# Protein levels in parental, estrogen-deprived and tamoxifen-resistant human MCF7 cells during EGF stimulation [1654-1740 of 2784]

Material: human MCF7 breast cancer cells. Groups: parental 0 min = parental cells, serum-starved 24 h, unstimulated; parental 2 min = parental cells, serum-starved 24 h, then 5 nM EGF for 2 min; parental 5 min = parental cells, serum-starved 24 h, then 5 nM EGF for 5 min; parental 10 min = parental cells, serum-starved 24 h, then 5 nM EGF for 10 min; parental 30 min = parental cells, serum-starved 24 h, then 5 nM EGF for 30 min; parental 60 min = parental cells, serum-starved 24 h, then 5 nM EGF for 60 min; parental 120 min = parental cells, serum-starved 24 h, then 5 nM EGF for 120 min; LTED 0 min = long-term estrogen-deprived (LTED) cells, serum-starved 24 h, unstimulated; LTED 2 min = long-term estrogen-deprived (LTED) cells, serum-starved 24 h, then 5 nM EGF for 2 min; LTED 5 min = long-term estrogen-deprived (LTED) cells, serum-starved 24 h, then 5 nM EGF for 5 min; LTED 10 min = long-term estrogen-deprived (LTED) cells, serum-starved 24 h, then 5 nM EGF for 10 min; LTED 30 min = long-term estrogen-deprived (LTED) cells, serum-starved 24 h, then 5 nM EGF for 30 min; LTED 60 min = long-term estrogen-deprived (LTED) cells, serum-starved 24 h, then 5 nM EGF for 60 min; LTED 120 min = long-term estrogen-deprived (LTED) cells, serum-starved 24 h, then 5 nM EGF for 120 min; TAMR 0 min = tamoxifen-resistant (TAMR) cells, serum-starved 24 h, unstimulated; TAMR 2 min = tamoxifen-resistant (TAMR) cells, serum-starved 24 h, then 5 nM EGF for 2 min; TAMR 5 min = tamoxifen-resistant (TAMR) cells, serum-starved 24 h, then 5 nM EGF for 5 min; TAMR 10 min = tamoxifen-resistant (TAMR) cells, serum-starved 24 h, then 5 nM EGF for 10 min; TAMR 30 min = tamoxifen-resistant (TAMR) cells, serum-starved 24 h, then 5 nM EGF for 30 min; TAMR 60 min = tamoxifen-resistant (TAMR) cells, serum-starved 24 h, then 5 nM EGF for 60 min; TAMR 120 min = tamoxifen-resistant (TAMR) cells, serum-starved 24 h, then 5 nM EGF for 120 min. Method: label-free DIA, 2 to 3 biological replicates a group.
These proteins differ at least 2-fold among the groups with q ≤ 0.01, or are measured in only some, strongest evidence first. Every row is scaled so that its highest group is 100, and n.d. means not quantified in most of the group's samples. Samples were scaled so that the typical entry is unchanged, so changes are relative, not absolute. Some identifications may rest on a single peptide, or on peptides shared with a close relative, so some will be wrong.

Gene	parental 0 min	parental 2 min	parental 5 min	parental 10 min	parental 30 min	parental 60 min	parental 120 min	LTED 0 min	LTED 2 min	LTED 5 min	LTED 10 min	LTED 30 min	LTED 60 min	LTED 120 min	TAMR 0 min	TAMR 2 min	TAMR 5 min	TAMR 10 min	TAMR 30 min	TAMR 60 min	TAMR 120 min
DOCK6	76	76	80	81	81	82	82	100	95	99	93	94	94	91	49	50	51	50	46	46	53
CDKAL1	98	93	97	100	89	96	94	98	91	92	96	97	99	98	56	57	66	54	62	55	50
IMPA2	82	75	79	85	76	88	79	100	71	66	72	61	70	71	42	34	n.d.	42	38	41	33
DNAJC15	57	53	58	55	57	65	56	40	30	40	34	35	35	37	72	100	83	95	82	87	78
GLRX	89	100	97	94	95	96	84	33	39	35	42	34	32	33	72	70	70	71	65	65	62
MANEAL	68	74	67	75	73	69	65	100	57	67	65	64	55	70	41	39	39	39	27	30	35
ERGIC2	90	97	96	97	100	92	100	51	49	51	52	51	47	51	84	83	76	85	83	85	84
SPTSSB	36	20	28	n.d.	34	34	35	62	47	39	51	100	75	72	17	18	25	23	21	17	25
DHRS1	51	53	50	51	54	53	53	100	100	99	99	96	98	91	53	55	73	59	59	58	63
QSOX1	51	56	52	57	60	57	62	59	67	85	92	100	91	95	n.d.	42	27	35	31	29	33
PIK3C2B	97	86	92	90	95	97	94	81	96	97	100	100	98	97	49	53	53	48	49	54	52
PIP5K1A	73	69	60	67	67	68	67	96	100	94	90	93	96	90	45	52	58	48	48	51	59
IRF3	66	64	65	65	63	64	68	92	97	91	88	100	91	76	42	43	50	50	49	52	46
CEP68	97	99	100	94	90	90	90	31	n.d.	44	35	43	41	n.d.	n.d.	21	29	n.d.	n.d.	n.d.	25
CABLES1	95	100	91	94	90	82	87	67	71	88	78	72	65	79	46	33	40	46	49	57	54
PTPN18	90	90	97	95	90	93	100	28	60	65	65	66	69	65	33	24	30	34	29	32	32
RAP2A	22	33	17	36	30	33	25	92	90	100	38	34	40	52	22	14	37	32	28	26	30
USP6NL	n.d.	35	16	n.d.	n.d.	44	n.d.	64	75	73	77	61	75	67	72	82	100	96	66	85	95
NARF	78	94	87	100	98	87	97	43	49	40	52	46	41	48	49	46	50	57	57	59	56
BCS1L	63	60	67	65	65	62	63	48	56	56	53	58	55	47	83	91	100	95	94	94	87
RUSC1	95	94	97	89	94	98	91	59	49	48	52	45	49	50	100	94	92	86	91	87	89
PLCG2	89	91	96	88	100	95	97	29	53	33	39	29	28	35	n.d.	n.d.	n.d.	n.d.	n.d.	n.d.	n.d.
ANO6	67	80	65	68	56	69	70	30	n.d.	70	66	55	51	40	92	92	92	94	100	87	91
CAMKK1	89	92	92	97	92	100	74	n.d.	14	35	28	42	39	30	48	50	35	45	44	34	45
ZNF706	65	70	64	58	64	67	63	100	98	91	90	95	85	95	45	39	58	35	37	45	46
SERPINB6	61	60	63	60	62	62	64	100	92	96	94	99	95	91	50	54	49	53	57	59	55
TAF1C	95	94	100	91	88	92	89	71	46	42	73	82	72	76	45	33	37	34	43	n.d.	43
ADAM17	93	97	91	90	97	100	93	58	49	43	46	42	41	36	44	49	55	47	47	44	48
NTMT1	48	49	48	49	47	47	51	42	42	44	43	43	43	43	88	86	76	91	98	96	100
CNST	61	59	56	60	63	60	60	46	37	33	32	35	33	34	90	80	100	81	85	81	87
TMEM128	n.d.	n.d.	n.d.	11	96	n.d.	n.d.	100	96	76	66	50	49	82	n.d.	n.d.	16	n.d.	n.d.	n.d.	n.d.
CHMP2A	80	88	86	78	86	93	85	100	96	90	96	96	93	92	54	49	53	58	52	53	56
RRP7A	96	93	91	100	90	87	94	58	55	56	56	48	55	57	81	83	80	73	73	76	75
AP5M1	60	56	60	59	64	67	58	63	79	95	96	100	95	90	46	48	54	48	53	48	53
TMEM222	62	54	65	56	n.d.	45	60	42	58	11	58	11	57	40	99	90	100	82	83	71	81
VDAC2	64	61	63	61	58	59	49	57	52	49	54	53	55	51	88	100	95	78	89	91	82
UBE2F	53	55	56	42	52	55	47	89	85	97	90	97	98	100	53	37	40	49	42	45	47
KCTD5	64	60	66	62	59	65	66	48	56	58	60	50	61	72	100	93	83	97	94	96	97
IFIT5	87	96	93	96	100	91	100	53	52	53	50	49	48	51	82	72	81	83	80	80	79
DNAJC19	48	52	54	45	50	52	51	52	48	45	46	43	43	48	100	85	92	85	82	87	90
SCPEP1	49	52	45	49	50	46	51	55	58	52	53	51	49	49	90	96	100	92	91	94	96
SEC14L2	84	87	78	100	97	88	92	n.d.	n.d.	19	26	n.d.	n.d.	n.d.	62	52	n.d.	52	43	71	56
COMTD1	58	55	59	59	56	57	60	42	38	41	38	42	39	37	63	82	100	82	85	78	80
AKR1A1	76	79	80	75	77	81	79	95	92	95	99	91	97	100	56	50	50	54	57	56	55
CMIP	82	84	93	87	94	85	100	79	85	84	90	77	75	80	39	45	49	47	51	53	43
MT-CO2	61	55	59	61	62	57	62	50	49	49	49	46	49	43	82	85	100	88	90	85	84
VIL1	33	30	18	28	26	n.d.	19	89	80	80	80	100	80	87	44	43	42	34	39	40	38
KRT20	23	19	19	n.d.	14	35	31	100	n.d.	n.d.	6	n.d.	n.d.	9	n.d.	85	84	55	25	n.d.	40
MLPH	100	99	94	96	92	93	98	74	71	75	80	69	76	82	33	36	56	34	43	34	42
TPK1	32	36	36	32	30	34	33	61	86	86	73	100	75	73	38	41	46	43	43	50	53
MICOS10	47	50	48	47	54	52	48	84	90	83	83	82	80	83	91	89	91	100	90	82	90
MFSD10	49	46	50	45	37	47	47	84	94	89	100	93	91	98	42	47	50	50	49	57	51
SVIP	49	50	42	41	43	43	41	90	96	96	100	70	93	90	82	90	75	78	76	69	79
CYFIP2	65	64	65	56	71	67	67	44	40	44	42	47	42	40	95	85	85	96	100	92	93
LENG9	96	90	92	90	94	100	99	51	54	53	44	48	51	53	89	87	80	77	81	80	86
PRDX4	82	83	79	81	83	84	80	56	53	51	53	50	53	53	88	100	95	90	96	98	90
C3P1	n.d.	91	46	n.d.	30	78	72	n.d.	n.d.	22	n.d.	n.d.	n.d.	n.d.	n.d.	n.d.	5	n.d.	100	n.d.	n.d.
ZFAND3	47	55	44	53	45	38	46	100	99	63	68	62	60	71	42	29	73	33	32	42	40
NUB1	70	70	76	70	72	74	83	88	90	100	92	97	94	89	47	48	45	51	47	42	50
NAAA	50	60	62	61	60	52	49	47	47	46	47	44	47	44	80	81	100	88	85	85	78
ATAD2	56	59	65	61	70	91	94	71	64	67	78	83	84	100	45	47	45	45	53	52	57
NOPCHAP1	89	100	96	85	91	90	85	48	53	52	47	50	51	45	76	65	61	70	62	60	66
HACD1	26	41	34	44	36	33	30	69	96	98	100	54	78	86	n.d.	n.d.	n.d.	n.d.	n.d.	n.d.	n.d.
ACSS1	42	46	51	49	51	49	51	47	47	51	47	48	47	48	76	89	100	79	85	84	88
FHL3	98	100	89	92	93	89	80	31	26	27	26	31	33	38	n.d.	n.d.	25	n.d.	n.d.	n.d.	n.d.
FLVCR1	93	99	97	90	93	100	88	47	33	44	45	45	44	39	76	86	72	79	71	60	68
KRT8	100	97	90	82	93	82	94	63	69	61	63	57	55	59	47	51	50	52	52	55	59
LPIN2	26	29	27	25	26	27	30	31	19	40	41	41	42	42	75	65	100	57	72	66	64
DPCD	87	89	88	100	88	90	89	47	49	45	49	44	52	49	91	67	72	75	76	79	71
MZT2B	45	43	n.d.	43	45	37	47	100	5	n.d.	17	24	45	40	38	35	37	39	41	39	39
CDK5RAP2	47	48	46	48	51	45	46	69	92	99	99	95	94	100	60	52	57	62	57	56	51
FAM117B	78	89	91	88	88	74	100	33	60	60	56	47	54	54	36	41	47	36	36	34	38
PRSS8	72	78	72	81	72	73	66	100	100	86	82	100	98	83	51	55	44	50	50	45	45
LAMC1	50	49	47	42	50	52	50	83	78	100	96	94	94	99	49	48	47	40	41	27	45
TLE5	51	58	52	54	48	54	53	95	100	99	95	89	95	91	41	42	50	43	39	42	51
DENND2D	66	71	68	70	72	69	73	92	94	100	97	98	87	83	44	50	58	49	52	47	49
IMPA1	89	82	84	85	90	90	82	97	95	99	94	96	100	99	55	55	49	52	57	56	57
BCL2L12	61	60	61	58	62	60	56	48	44	47	43	32	50	48	93	100	68	90	87	79	77
ARHGEF17	91	92	88	100	90	94	94	74	80	86	79	86	87	90	54	51	62	38	43	46	45
VASN	90	97	81	91	81	95	100	31	42	28	37	35	32	29	n.d.	n.d.	n.d.	n.d.	n.d.	n.d.	32
DPY19L1	44	46	55	48	48	52	50	87	91	94	91	99	100	83	71	70	77	66	69	74	59
MCL1	44	41	36	38	41	46	50	62	52	50	42	56	64	72	80	58	68	69	70	81	100
PIMREG	80	100	84	76	92	84	73	n.d.	n.d.	n.d.	n.d.	19	n.d.	n.d.	n.d.	n.d.	n.d.	n.d.	n.d.	n.d.	n.d.
GNA11	48	49	53	50	48	50	51	97	100	92	82	99	88	76	63	66	72	65	62	66	61
MRPL12	74	72	65	64	65	70	66	43	52	41	43	44	42	45	91	92	100	83	87	80	90
DCAKD	50	52	56	56	52	53	57	85	100	99	97	97	90	90	91	90	93	91	84	84	84
C2CD5	92	94	98	97	91	93	100	68	63	78	76	79	75	67	48	53	56	50	52	49	55